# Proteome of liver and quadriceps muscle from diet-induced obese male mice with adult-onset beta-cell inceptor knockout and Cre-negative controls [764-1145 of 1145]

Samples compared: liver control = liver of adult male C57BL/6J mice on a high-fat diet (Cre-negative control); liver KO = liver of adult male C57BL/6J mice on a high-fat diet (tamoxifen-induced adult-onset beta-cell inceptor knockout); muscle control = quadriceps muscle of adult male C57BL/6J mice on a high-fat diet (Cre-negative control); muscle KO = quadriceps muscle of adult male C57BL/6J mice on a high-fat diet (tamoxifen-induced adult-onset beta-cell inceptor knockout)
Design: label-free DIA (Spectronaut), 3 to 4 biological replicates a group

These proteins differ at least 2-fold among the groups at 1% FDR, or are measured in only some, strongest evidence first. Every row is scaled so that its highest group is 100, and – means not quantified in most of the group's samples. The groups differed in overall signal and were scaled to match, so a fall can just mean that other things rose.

Smu1: liver control = 100, liver KO = 95, muscle control = 41, muscle KO = 41; Rpl6: liver control = 100, liver KO = 94, muscle control = 33, muscle KO = 48; Uqcrc1: liver control = 36, liver KO = 34, muscle control = 84, muscle KO = 100; Atp5pb: liver control = 46, liver KO = 40, muscle control = 97, muscle KO = 100; Ugp2: liver control = 28, liver KO = 41, muscle control = 100, muscle KO = 88; Tpt1: liver control = 44, liver KO = 32, muscle control = 89, muscle KO = 100; Elavl1: liver control = 100, liver KO = 61, muscle control = 43, muscle KO = 32; FAM120A: liver control = 100, liver KO = 99, muscle control = 28, muscle KO = 36.
Strn: liver control = 98, liver KO = 100, muscle control = 28, muscle KO = 31; Acsf3: liver control = 83, liver KO = 100, muscle control = 38, muscle KO = 32; Ppa1: liver control = 100, liver KO = 86, muscle control = 35, muscle KO = 34; Ppia: liver control = 100, liver KO = 94, muscle control = 36, muscle KO = 46; Ndufs2: liver control = 46, liver KO = 37, muscle control = 81, muscle KO = 100; Dnm1l: liver control = 35, liver KO = 36, muscle control = 100, muscle KO = 71; Cyp4f15: liver control = 100, liver KO = 24, muscle control = –, muscle KO = –; Cpne3: liver control = 86, liver KO = 100, muscle control = 44, muscle KO = 35.
Hibadh: liver control = 97, liver KO = 100, muscle control = 36, muscle KO = 29; Mylk2: liver control = –, liver KO = –, muscle control = 39, muscle KO = 100; Fn1: liver control = 100, liver KO = 98, muscle control = 31, muscle KO = 44; Wdr82: liver control = 72, liver KO = 100, muscle control = 30, muscle KO = 30; Aars1: liver control = 100, liver KO = 93, muscle control = 42, muscle KO = 46; Otc: liver control = 100, liver KO = 39, muscle control = –, muscle KO = –; Dync1h1: liver control = 43, liver KO = 43, muscle control = 95, muscle KO = 100; Ppp2cb: liver control = 38, liver KO = 39, muscle control = 84, muscle KO = 100.
Cul1: liver control = 33, liver KO = 65, muscle control = 100, muscle KO = 96; Fis1: liver control = 37, liver KO = 36, muscle control = 100, muscle KO = 69; Myo18a: liver control = 40, liver KO = 45, muscle control = 100, muscle KO = 84; Ncl: liver control = 96, liver KO = 100, muscle control = 37, muscle KO = 57; Pgd: liver control = 72, liver KO = 100, muscle control = 37, muscle KO = 37; Spag9: liver control = 43, liver KO = 45, muscle control = 92, muscle KO = 100; Ndrg2: liver control = 46, liver KO = 45, muscle control = 100, muscle KO = 97; Bckdhb: liver control = 100, liver KO = 88, muscle control = 34, muscle KO = 35.
Gatd3: liver control = 49, liver KO = 45, muscle control = 100, muscle KO = 99; Dhrs7b: liver control = 54, liver KO = 100, muscle control = 43, muscle KO = 33; Puf60: liver control = 100, liver KO = 95, muscle control = 40, muscle KO = 42; Ppid: liver control = 100, liver KO = 74, muscle control = 40, muscle KO = 41; Dnaja2: liver control = 34, liver KO = 40, muscle control = 100, muscle KO = 71; Dync1li1: liver control = 37, liver KO = 42, muscle control = 79, muscle KO = 100; Ddx19b: liver control = 41, liver KO = 37, muscle control = 88, muscle KO = 100; Ndufb11: liver control = 46, liver KO = 37, muscle control = 100, muscle KO = 97.
Gm49804: liver control = 100, liver KO = 80, muscle control = 40, muscle KO = 34; Mug1: liver control = 100, liver KO = 93, muscle control = 55, muscle KO = 41; Acat1: liver control = 100, liver KO = 96, muscle control = 44, muscle KO = 40; Rpl32: liver control = 97, liver KO = 100, muscle control = 52, muscle KO = 41; Trap1: liver control = 100, liver KO = 86, muscle control = 47, muscle KO = 39; Eif3j1/Eif3j2: liver control = 36, liver KO = 39, muscle control = 96, muscle KO = 100; Actr2: liver control = 100, liver KO = 94, muscle control = 43, muscle KO = 48; Clptm1l: liver control = 100, liver KO = 84, muscle control = 38, muscle KO = 37.
Ap1b1: liver control = 100, liver KO = 89, muscle control = 54, muscle KO = 40; Coq8a: liver control = 40, liver KO = 41, muscle control = 84, muscle KO = 100; Metap2: liver control = 40, liver KO = 40, muscle control = 86, muscle KO = 100; Ppp2r5a: liver control = 45, liver KO = 38, muscle control = 100, muscle KO = 98; Ndufv1: liver control = 43, liver KO = 41, muscle control = 83, muscle KO = 100; Bclaf1: liver control = 100, liver KO = 91, muscle control = 39, muscle KO = 41; Pex1: liver control = 23, liver KO = 28, muscle control = 100, muscle KO = –; Cfl1: liver control = 78, liver KO = 100, muscle control = 41, muscle KO = 45.
Egfr: liver control = 100, liver KO = 52, muscle control = –, muscle KO = –; Cyp2f2: liver control = 100, liver KO = 31, muscle control = –, muscle KO = –; Hras: liver control = 41, liver KO = 38, muscle control = 58, muscle KO = 100; Gpatch8: liver control = 100, liver KO = 22, muscle control = –, muscle KO = –; Cyp4v2: liver control = 100, liver KO = 33, muscle control = –, muscle KO = –; Srrm2: liver control = 97, liver KO = 100, muscle control = 38, muscle KO = 38; Cd2ap: liver control = 30, liver KO = 100, muscle control = –, muscle KO = 16; Rps9: liver control = 100, liver KO = 71, muscle control = 40, muscle KO = 44.
Tomm70: liver control = 96, liver KO = 100, muscle control = 46, muscle KO = 42; Dlst: liver control = 69, liver KO = 42, muscle control = 91, muscle KO = 100; Ctbp1: liver control = 39, liver KO = 44, muscle control = 98, muscle KO = 100; Cct7: liver control = 100, liver KO = 99, muscle control = 46, muscle KO = 52; Cyp2e1: liver control = 100, liver KO = 95, muscle control = 23, muscle KO = –; Lamtor5: liver control = 41, liver KO = 62, muscle control = 83, muscle KO = 100; Aifm1: liver control = 100, liver KO = 94, muscle control = 41, muscle KO = 45; Sorbs2: liver control = 53, liver KO = 39, muscle control = 100, muscle KO = 83.
Nup62: liver control = 100, liver KO = 47, muscle control = –, muscle KO = –; Mia3: liver control = 98, liver KO = 100, muscle control = 40, muscle KO = 43; Lrrc14b: liver control = –, liver KO = –, muscle control = 100, muscle KO = 44; Mbnl2: liver control = 90, liver KO = 100, muscle control = 64, muscle KO = 41; Cct4: liver control = 100, liver KO = 95, muscle control = 47, muscle KO = 47; Ndufa4: liver control = 45, liver KO = 45, muscle control = 100, muscle KO = 94; Rdh16f1: liver control = 100, liver KO = 57, muscle control = –, muscle KO = –; Uchl5: liver control = 100, liver KO = 99, muscle control = 43, muscle KO = 47.
Uqcrq: liver control = 53, liver KO = 45, muscle control = 100, muscle KO = 98; Hagh: liver control = 100, liver KO = 99, muscle control = 47, muscle KO = 50; Serpina1d: liver control = 48, liver KO = 55, muscle control = 100, muscle KO = 98; Picalm: liver control = 100, liver KO = 89, muscle control = 49, muscle KO = 44; Rps3a: liver control = 86, liver KO = 100, muscle control = 43, muscle KO = 59; Trim72: liver control = –, liver KO = –, muscle control = 57, muscle KO = 100; Agxt: liver control = 100, liver KO = 70, muscle control = 31, muscle KO = –; Dhfr: liver control = 100, liver KO = 21, muscle control = –, muscle KO = –.
Pex2: liver control = 100, liver KO = 36, muscle control = –, muscle KO = –; Nat8f1: liver control = 100, liver KO = 39, muscle control = –, muscle KO = –; Chil3: liver control = 31, liver KO = 18, muscle control = –, muscle KO = 100; Tufm: liver control = 49, liver KO = 50, muscle control = 87, muscle KO = 100; Faah: liver control = 100, liver KO = 76, muscle control = 34, muscle KO = –; Msmo1: liver control = 24, liver KO = 100, muscle control = –, muscle KO = –; Coro6: liver control = –, liver KO = –, muscle control = 51, muscle KO = 100; Bmp2k: liver control = 100, liver KO = 30, muscle control = –, muscle KO = –.
Gimd1: liver control = 100, liver KO = 38, muscle control = –, muscle KO = –; Comp: liver control = –, liver KO = –, muscle control = 34, muscle KO = 100; Mybph: liver control = –, liver KO = –, muscle control = 31, muscle KO = 100; Phkg2: liver control = 100, liver KO = 24, muscle control = –, muscle KO = –; Nexn: liver control = –, liver KO = –, muscle control = 47, muscle KO = 100; Pex26: liver control = 100, liver KO = 36, muscle control = –, muscle KO = –; Rbm4/Rbm4b: liver control = 100, liver KO = 75, muscle control = –, muscle KO = –; Sec14l4: liver control = 100, liver KO = 35, muscle control = –, muscle KO = –.
Parp14: liver control = 100, liver KO = 42, muscle control = –, muscle KO = –; Pdzk1: liver control = 100, liver KO = 34, muscle control = –, muscle KO = –; Usp33: liver control = 100, liver KO = 47, muscle control = –, muscle KO = –; Keg1: liver control = 100, liver KO = 46, muscle control = –, muscle KO = –; Glyctk: liver control = 100, liver KO = 40, muscle control = –, muscle KO = –; Slco1b2: liver control = 100, liver KO = 69, muscle control = –, muscle KO = –; Cyp1a2: liver control = 100, liver KO = 47, muscle control = –, muscle KO = –; Mcm4: liver control = 67, liver KO = 100, muscle control = –, muscle KO = 43.
Pwp1: liver control = 37, liver KO = 39, muscle control = –, muscle KO = 100; Naglu: liver control = 100, liver KO = 48, muscle control = –, muscle KO = –; Akr1b10: liver control = –, liver KO = –, muscle control = 49, muscle KO = 100; Tnnc2: liver control = –, liver KO = –, muscle control = 100, muscle KO = 60; Myh13: liver control = –, liver KO = –, muscle control = 42, muscle KO = 100; Nol3: liver control = –, liver KO = –, muscle control = 76, muscle KO = 100; Myoz2: liver control = –, liver KO = –, muscle control = 100, muscle KO = 39; Acnat1: liver control = 100, liver KO = 50, muscle control = –, muscle KO = –.
Aadat: liver control = 100, liver KO = 54, muscle control = –, muscle KO = –; Fads2: liver control = 56, liver KO = 100, muscle control = –, muscle KO = –; Igfn1: liver control = –, liver KO = –, muscle control = 100, muscle KO = 46; Ido2: liver control = 100, liver KO = 50, muscle control = –, muscle KO = –; Wars2: liver control = 100, liver KO = 52, muscle control = –, muscle KO = –; Gdpd1: liver control = –, liver KO = –, muscle control = 71, muscle KO = 100; Dera: liver control = 100, liver KO = 46, muscle control = 59, muscle KO = –; Tmem38a: liver control = –, liver KO = –, muscle control = 45, muscle KO = 100.
Tor1a: liver control = 100, liver KO = 50, muscle control = –, muscle KO = 93; Cyp2d10: liver control = 100, liver KO = 77, muscle control = –, muscle KO = –; Cacng6: liver control = –, liver KO = –, muscle control = 46, muscle KO = 100; Sfxn5: liver control = 50, liver KO = 100, muscle control = –, muscle KO = –; Cgn: liver control = 100, liver KO = 55, muscle control = –, muscle KO = –; Ces2a: liver control = 100, liver KO = 53, muscle control = –, muscle KO = –; Urad: liver control = 100, liver KO = 51, muscle control = –, muscle KO = –; Acot4: liver control = 43, liver KO = 100, muscle control = –, muscle KO = –.
Sh3bgrl2: liver control = 100, liver KO = 42, muscle control = –, muscle KO = –; Lgals9: liver control = 100, liver KO = 65, muscle control = –, muscle KO = –; Smox: liver control = –, liver KO = –, muscle control = 100, muscle KO = 54; Klhl31: liver control = –, liver KO = –, muscle control = 100, muscle KO = 48; Cmya5: liver control = –, liver KO = –, muscle control = 52, muscle KO = 100; Slc30a1: liver control = 100, liver KO = 70, muscle control = –, muscle KO = –; Epdr1: liver control = –, liver KO = –, muscle control = 100, muscle KO = 46; Rbpms2: liver control = 100, liver KO = 55, muscle control = –, muscle KO = –.
Prodh2: liver control = 100, liver KO = 41, muscle control = –, muscle KO = –; Llgl2: liver control = 100, liver KO = 53, muscle control = –, muscle KO = –; Myl4: liver control = –, liver KO = –, muscle control = 47, muscle KO = 100; Fam210b: liver control = 100, liver KO = 73, muscle control = –, muscle KO = –; Ugt2b34: liver control = 100, liver KO = 57, muscle control = 46, muscle KO = –; Farp2: liver control = 100, liver KO = 44, muscle control = –, muscle KO = –; F9: liver control = 100, liver KO = 52, muscle control = –, muscle KO = –; Phkg1: liver control = –, liver KO = –, muscle control = 50, muscle KO = 100.
Abcc6: liver control = 100, liver KO = 58, muscle control = –, muscle KO = –; A1cf: liver control = 100, liver KO = 56, muscle control = –, muscle KO = –; Rab32: liver control = 100, liver KO = 72, muscle control = –, muscle KO = –; Etnppl: liver control = 100, liver KO = 57, muscle control = –, muscle KO = –; Gldc: liver control = 100, liver KO = 59, muscle control = –, muscle KO = –; Eml3: liver control = 100, liver KO = 61, muscle control = –, muscle KO = 43; Cyp4a12a: liver control = 100, liver KO = 58, muscle control = –, muscle KO = –; Hp: liver control = 58, liver KO = 55, muscle control = –, muscle KO = 100.
Abcg5: liver control = 100, liver KO = 55, muscle control = –, muscle KO = –; Adtrp: liver control = 100, liver KO = 61, muscle control = –, muscle KO = –; Ugt3a2: liver control = 61, liver KO = 100, muscle control = –, muscle KO = –; Fau: liver control = 100, liver KO = 50, muscle control = –, muscle KO = –; Cyp2c40: liver control = 100, liver KO = 56, muscle control = –, muscle KO = –; Rcan1: liver control = –, liver KO = –, muscle control = 100, muscle KO = 58; Tmem135: liver control = 100, liver KO = 68, muscle control = –, muscle KO = –; Gm4951: liver control = 100, liver KO = 46, muscle control = –, muscle KO = –.
Lipa: liver control = 100, liver KO = 76, muscle control = –, muscle KO = –; Synpo2: liver control = –, liver KO = –, muscle control = 87, muscle KO = 100; Myoz1: liver control = –, liver KO = –, muscle control = 55, muscle KO = 100; Pfn2: liver control = –, liver KO = –, muscle control = 80, muscle KO = 100; Xirp2: liver control = –, liver KO = –, muscle control = 60, muscle KO = 100; Fdft1: liver control = 58, liver KO = 100, muscle control = –, muscle KO = –; Cd1d1: liver control = 100, liver KO = 61, muscle control = –, muscle KO = –; L3hypdh: liver control = 47, liver KO = 100, muscle control = –, muscle KO = –.
Apof: liver control = 100, liver KO = 72, muscle control = –, muscle KO = –; Hoga1: liver control = 100, liver KO = 64, muscle control = –, muscle KO = –; Srd5a1: liver control = 100, liver KO = 62, muscle control = –, muscle KO = –; Parp9: liver control = 100, liver KO = 56, muscle control = –, muscle KO = –; Art4: liver control = 100, liver KO = 62, muscle control = –, muscle KO = –; Acsm1: liver control = 100, liver KO = 78, muscle control = –, muscle KO = –; Ugt1a9: liver control = 63, liver KO = 100, muscle control = –, muscle KO = –; Pcbd2: liver control = 100, liver KO = 65, muscle control = –, muscle KO = –.
Dgat2: liver control = 100, liver KO = 64, muscle control = –, muscle KO = –; Ugt2a3: liver control = 100, liver KO = 59, muscle control = 71, muscle KO = –; Jph2: liver control = –, liver KO = –, muscle control = 100, muscle KO = 56; Stac3: liver control = –, liver KO = –, muscle control = 59, muscle KO = 100; Mbd3: liver control = 100, liver KO = 53, muscle control = –, muscle KO = –; Lonp2: liver control = 76, liver KO = 100, muscle control = –, muscle KO = –; Atp1b2: liver control = –, liver KO = –, muscle control = 68, muscle KO = 100; Ankrd2: liver control = –, liver KO = –, muscle control = 100, muscle KO = 61.
Arrb2: liver control = 100, liver KO = 60, muscle control = –, muscle KO = –; Clcn4: liver control = 100, liver KO = 63, muscle control = –, muscle KO = –; Ifi35: liver control = 100, liver KO = 63, muscle control = –, muscle KO = –; Txlnb: liver control = –, liver KO = –, muscle control = 64, muscle KO = 100; Aldh1b1: liver control = 55, liver KO = 100, muscle control = –, muscle KO = –; Abcb11: liver control = 100, liver KO = 65, muscle control = –, muscle KO = –; Olfm1: liver control = 100, liver KO = 62, muscle control = –, muscle KO = –; Neu2: liver control = –, liver KO = –, muscle control = 61, muscle KO = 100.
Nags: liver control = 100, liver KO = 71, muscle control = –, muscle KO = –; Amdhd1: liver control = 100, liver KO = 68, muscle control = –, muscle KO = –; Acp5: liver control = 100, liver KO = 76, muscle control = –, muscle KO = –; Cyp2c50: liver control = 100, liver KO = 69, muscle control = –, muscle KO = –; Ugt1a6b: liver control = 100, liver KO = 56, muscle control = –, muscle KO = –; Cmpk2: liver control = 100, liver KO = 72, muscle control = –, muscle KO = 67; Dnajb5: liver control = –, liver KO = –, muscle control = 66, muscle KO = 100; Cpa3: liver control = –, liver KO = –, muscle control = 58, muscle KO = 100.
Dnajc22: liver control = 100, liver KO = 68, muscle control = –, muscle KO = –; Sgca: liver control = –, liver KO = –, muscle control = 61, muscle KO = 100; Kera: liver control = –, liver KO = –, muscle control = 66, muscle KO = 100; Hsd17b7: liver control = 100, liver KO = 61, muscle control = –, muscle KO = –; Fkbp11: liver control = 100, liver KO = 71, muscle control = –, muscle KO = –; Agmat: liver control = 100, liver KO = 66, muscle control = –, muscle KO = –; Cyp2c70: liver control = 100, liver KO = 78, muscle control = –, muscle KO = –; Slc25a23: liver control = 100, liver KO = 71, muscle control = –, muscle KO = –.
Ldlr: liver control = 68, liver KO = 100, muscle control = –, muscle KO = –; Myh15: liver control = –, liver KO = –, muscle control = 65, muscle KO = 100; Cyp2a5: liver control = 100, liver KO = 67, muscle control = –, muscle KO = –; Sec24d: liver control = 100, liver KO = 80, muscle control = –, muscle KO = –; Btd: liver control = 100, liver KO = 84, muscle control = –, muscle KO = –; Pex11g: liver control = 73, liver KO = 100, muscle control = –, muscle KO = –; Thrsp: liver control = 100, liver KO = 69, muscle control = –, muscle KO = –; Sds: liver control = 100, liver KO = 72, muscle control = –, muscle KO = –.
Asgr2: liver control = 100, liver KO = 70, muscle control = –, muscle KO = –; Padi2: liver control = –, liver KO = –, muscle control = 67, muscle KO = 100; Cyp2d26: liver control = 100, liver KO = 79, muscle control = –, muscle KO = –; Trdn: liver control = –, liver KO = –, muscle control = 67, muscle KO = 100; Cyp2c23: liver control = 100, liver KO = 80, muscle control = –, muscle KO = –; Cyp8b1: liver control = 84, liver KO = 100, muscle control = –, muscle KO = –; Fads1: liver control = 100, liver KO = 71, muscle control = –, muscle KO = –; Fndc3a: liver control = 100, liver KO = 74, muscle control = –, muscle KO = –.
Dnase1l1: liver control = –, liver KO = –, muscle control = 73, muscle KO = 100; Slc25a21: liver control = 100, liver KO = 72, muscle control = –, muscle KO = –; Cyp2c54: liver control = 100, liver KO = 69, muscle control = –, muscle KO = –; Dad1: liver control = 100, liver KO = 72, muscle control = –, muscle KO = –; Cyp3a13: liver control = 70, liver KO = 100, muscle control = –, muscle KO = –; Ppp1r3a: liver control = –, liver KO = –, muscle control = 68, muscle KO = 100; Acaa1b: liver control = 73, liver KO = 100, muscle control = –, muscle KO = –; Agxt2: liver control = 100, liver KO = 77, muscle control = –, muscle KO = –.
Nat8f5: liver control = 100, liver KO = 77, muscle control = –, muscle KO = –; Hsd17b2: liver control = 100, liver KO = 73, muscle control = –, muscle KO = –; Nos1: liver control = –, liver KO = –, muscle control = 100, muscle KO = 73; Slc67a1: liver control = 100, liver KO = 75, muscle control = –, muscle KO = –; Cyp2a12: liver control = 100, liver KO = 73, muscle control = –, muscle KO = –; Mypn: liver control = –, liver KO = –, muscle control = 73, muscle KO = 100; Gstm6: liver control = 100, liver KO = 71, muscle control = –, muscle KO = –; Nnmt: liver control = 70, liver KO = 100, muscle control = –, muscle KO = –.
Tdo2: liver control = 92, liver KO = 100, muscle control = –, muscle KO = –; Dxo: liver control = 68, liver KO = 100, muscle control = –, muscle KO = –; Slco1a1: liver control = 100, liver KO = 70, muscle control = –, muscle KO = –; Slc25a15: liver control = 100, liver KO = 76, muscle control = –, muscle KO = –; Tmem53: liver control = 100, liver KO = 74, muscle control = –, muscle KO = –; Prr33: liver control = –, liver KO = –, muscle control = 72, muscle KO = 100; Acss1: liver control = –, liver KO = –, muscle control = 94, muscle KO = 100; Slc38a4: liver control = 100, liver KO = 86, muscle control = –, muscle KO = –.
Slc7a2: liver control = 100, liver KO = 80, muscle control = –, muscle KO = –; Idnk: liver control = 100, liver KO = 78, muscle control = –, muscle KO = –; Akr1c19: liver control = 100, liver KO = 77, muscle control = –, muscle KO = –; Synpo: liver control = –, liver KO = –, muscle control = 77, muscle KO = 100; Upb1: liver control = 77, liver KO = 100, muscle control = –, muscle KO = –; Hacd1: liver control = –, liver KO = –, muscle control = 100, muscle KO = 76; Gm4952: liver control = 100, liver KO = 88, muscle control = –, muscle KO = –; Akr1c20: liver control = 100, liver KO = 74, muscle control = –, muscle KO = –.
Slc25a45: liver control = 100, liver KO = 81, muscle control = –, muscle KO = –; Rdh16: liver control = 79, liver KO = 100, muscle control = –, muscle KO = –; Derl2: liver control = 100, liver KO = 76, muscle control = –, muscle KO = –; Cdnf: liver control = –, liver KO = –, muscle control = 100, muscle KO = 79; Soat2: liver control = 100, liver KO = 80, muscle control = –, muscle KO = –; Gale: liver control = 77, liver KO = 100, muscle control = –, muscle KO = –; Apobec2: liver control = –, liver KO = –, muscle control = 92, muscle KO = 100; Mug2: liver control = 100, liver KO = 80, muscle control = –, muscle KO = –.
Abcc2: liver control = 100, liver KO = 81, muscle control = –, muscle KO = –; Rpl3l: liver control = –, liver KO = –, muscle control = 93, muscle KO = 100; Tfr2: liver control = 100, liver KO = 77, muscle control = –, muscle KO = –; Amd2/Amd1: liver control = –, liver KO = –, muscle control = 91, muscle KO = 100; Tat: liver control = 100, liver KO = 77, muscle control = –, muscle KO = –; Dhtkd1: liver control = 100, liver KO = 80, muscle control = –, muscle KO = –; Stard10: liver control = 100, liver KO = 88, muscle control = –, muscle KO = –; Fabp2: liver control = 79, liver KO = 100, muscle control = –, muscle KO = –.
Acsm3: liver control = 100, liver KO = 84, muscle control = –, muscle KO = –; Mvd: liver control = 81, liver KO = 100, muscle control = –, muscle KO = –; Sccpdh: liver control = –, liver KO = –, muscle control = 100, muscle KO = 94; Baat: liver control = 100, liver KO = 79, muscle control = –, muscle KO = –; Pik3ap1: liver control = 82, liver KO = 100, muscle control = –, muscle KO = –; Asb14: liver control = –, liver KO = –, muscle control = 81, muscle KO = 100; Dhrs7c: liver control = –, liver KO = –, muscle control = 81, muscle KO = 100; Hpgd: liver control = 100, liver KO = 79, muscle control = –, muscle KO = –.
Vnn1: liver control = 81, liver KO = 100, muscle control = –, muscle KO = –; Cstdc2: liver control = –, liver KO = –, muscle control = 81, muscle KO = 100; Cyp2c29: liver control = 100, liver KO = 82, muscle control = –, muscle KO = –; Cavin4: liver control = –, liver KO = –, muscle control = 80, muscle KO = 100; Mlf1: liver control = –, liver KO = –, muscle control = 94, muscle KO = 100; Rdh16f2: liver control = 82, liver KO = 100, muscle control = –, muscle KO = –; Abi3bp: liver control = –, liver KO = –, muscle control = 81, muscle KO = 100; Trim54: liver control = –, liver KO = –, muscle control = 80, muscle KO = 100.
Fads6: liver control = 100, liver KO = 92, muscle control = –, muscle KO = –; Cyp4a12b: liver control = 100, liver KO = 83, muscle control = –, muscle KO = –; Cyp17a1: liver control = 100, liver KO = 82, muscle control = –, muscle KO = –; Pbld2: liver control = 100, liver KO = 83, muscle control = –, muscle KO = –; Afmid: liver control = 81, liver KO = 100, muscle control = –, muscle KO = –; Pigr: liver control = 100, liver KO = 84, muscle control = –, muscle KO = –; Shpk: liver control = 100, liver KO = 86, muscle control = –, muscle KO = –; Arsb: liver control = 100, liver KO = 84, muscle control = –, muscle KO = –.
Ugt2b35: liver control = 100, liver KO = 84, muscle control = –, muscle KO = –; Adss2: liver control = 85, liver KO = 100, muscle control = –, muscle KO = –; Myoz3: liver control = –, liver KO = –, muscle control = 83, muscle KO = 100; Hsd3b7: liver control = 100, liver KO = 87, muscle control = –, muscle KO = –; Aldh1a7: liver control = 85, liver KO = 100, muscle control = –, muscle KO = –; Iyd: liver control = 87, liver KO = 100, muscle control = –, muscle KO = –; Mocos: liver control = 100, liver KO = 86, muscle control = –, muscle KO = –; Ces3a: liver control = 100, liver KO = 93, muscle control = –, muscle KO = –.
Kynu: liver control = 100, liver KO = 92, muscle control = –, muscle KO = –; Cda: liver control = 85, liver KO = 100, muscle control = –, muscle KO = –; Cyp3a11: liver control = 100, liver KO = 84, muscle control = –, muscle KO = –; Abhd15: liver control = 87, liver KO = 100, muscle control = –, muscle KO = –; Cox6a2: liver control = –, liver KO = –, muscle control = 87, muscle KO = 100; Mcpt4: liver control = –, liver KO = –, muscle control = 86, muscle KO = 100; Sh3bgr: liver control = –, liver KO = –, muscle control = 100, muscle KO = 88; Cyp2d9: liver control = 100, liver KO = 90, muscle control = –, muscle KO = –.
Krt19: liver control = 100, liver KO = 89, muscle control = –, muscle KO = –; Acad10: liver control = 94, liver KO = 100, muscle control = –, muscle KO = –; Rbm47: liver control = 100, liver KO = 87, muscle control = –, muscle KO = –; Hhatl: liver control = –, liver KO = –, muscle control = 100, muscle KO = 89; Adh4: liver control = 100, liver KO = 90, muscle control = –, muscle KO = –; Amt: liver control = 100, liver KO = 89, muscle control = –, muscle KO = –; Synpo2l: liver control = –, liver KO = –, muscle control = 100, muscle KO = 88; Tnni2: liver control = –, liver KO = –, muscle control = 100, muscle KO = 95.
Slc10a1: liver control = 100, liver KO = 89, muscle control = –, muscle KO = –; Asgr1: liver control = 91, liver KO = 100, muscle control = –, muscle KO = –; Sgcg: liver control = –, liver KO = –, muscle control = 90, muscle KO = 100; Krt18: liver control = 100, liver KO = 92, muscle control = –, muscle KO = –; Iah1: liver control = 90, liver KO = 100, muscle control = –, muscle KO = –; Oasl1: liver control = 90, liver KO = 100, muscle control = –, muscle KO = –; Ca5a: liver control = 100, liver KO = 89, muscle control = –, muscle KO = –; Apoc4: liver control = 100, liver KO = 96, muscle control = –, muscle KO = –.
Nat8f2: liver control = 100, liver KO = 91, muscle control = –, muscle KO = –; Gpr37: liver control = 92, liver KO = 100, muscle control = –, muscle KO = –; Myom3: liver control = –, liver KO = –, muscle control = 92, muscle KO = 100; Ces1e: liver control = 100, liver KO = 92, muscle control = –, muscle KO = –; CEFIP: liver control = –, liver KO = –, muscle control = 92, muscle KO = 100; Cyp2c67: liver control = 100, liver KO = 92, muscle control = –, muscle KO = –; Retsat: liver control = 95, liver KO = 100, muscle control = –, muscle KO = –; Sgk2: liver control = 100, liver KO = 92, muscle control = –, muscle KO = –.
Cbs: liver control = 93, liver KO = 100, muscle control = –, muscle KO = –; Hsd3b3: liver control = 100, liver KO = 94, muscle control = –, muscle KO = –; Dusp29: liver control = –, liver KO = –, muscle control = 93, muscle KO = 100; Nenf: liver control = –, liver KO = –, muscle control = 94, muscle KO = 100; Sqle: liver control = 93, liver KO = 100, muscle control = –, muscle KO = –; Nat2: liver control = 93, liver KO = 100, muscle control = –, muscle KO = –; Fbp1: liver control = 95, liver KO = 100, muscle control = –, muscle KO = –; Sec14l3: liver control = 94, liver KO = 100, muscle control = –, muscle KO = –.
Pex11a: liver control = 94, liver KO = 100, muscle control = –, muscle KO = –; Pmvk: liver control = 100, liver KO = 95, muscle control = –, muscle KO = –; Klhl41: liver control = –, liver KO = –, muscle control = 100, muscle KO = 94; Wdr5: liver control = 100, liver KO = 97, muscle control = –, muscle KO = –; Scn1b: liver control = –, liver KO = –, muscle control = 100, muscle KO = 95; Scg2: liver control = 100, liver KO = 96, muscle control = –, muscle KO = –; Kmo: liver control = 95, liver KO = 100, muscle control = –, muscle KO = –; Cacnb1: liver control = –, liver KO = –, muscle control = 100, muscle KO = 99.
Gls2: liver control = 96, liver KO = 100, muscle control = –, muscle KO = –; Sult1b1: liver control = 96, liver KO = 100, muscle control = –, muscle KO = –; Sypl2: liver control = –, liver KO = –, muscle control = 100, muscle KO = 96; Hspb7: liver control = –, liver KO = –, muscle control = 100, muscle KO = 99; Itgb1bp2: liver control = –, liver KO = –, muscle control = 96, muscle KO = 100; Fsd2: liver control = –, liver KO = –, muscle control = 97, muscle KO = 100; Agpat2: liver control = 97, liver KO = 100, muscle control = –, muscle KO = –; Cyp3a25: liver control = 97, liver KO = 100, muscle control = –, muscle KO = –.
Sbk2: liver control = –, liver KO = –, muscle control = 97, muscle KO = 100; Aspg: liver control = 100, liver KO = 97, muscle control = –, muscle KO = –; Bloc1s4: liver control = 97, liver KO = 100, muscle control = –, muscle KO = –; Rdh7: liver control = 97, liver KO = 100, muscle control = –, muscle KO = –; Cth: liver control = 100, liver KO = 98, muscle control = –, muscle KO = –; Slc22a27: liver control = 100, liver KO = 97, muscle control = –, muscle KO = –; Dhcr24: liver control = 98, liver KO = 100, muscle control = –, muscle KO = –; Gckr: liver control = 100, liver KO = 98, muscle control = –, muscle KO = –.
Cyp2j5: liver control = 98, liver KO = 100, muscle control = –, muscle KO = –; Clcn1: liver control = –, liver KO = –, muscle control = 100, muscle KO = 99; Aldh8a1: liver control = 100, liver KO = 99, muscle control = –, muscle KO = –; Lmod3: liver control = –, liver KO = –, muscle control = 100, muscle KO = 100; Cyp2b9: liver control = –, liver KO = 100, muscle control = –, muscle KO = –; Wipf1: liver control = 100, liver KO = –, muscle control = –, muscle KO = –.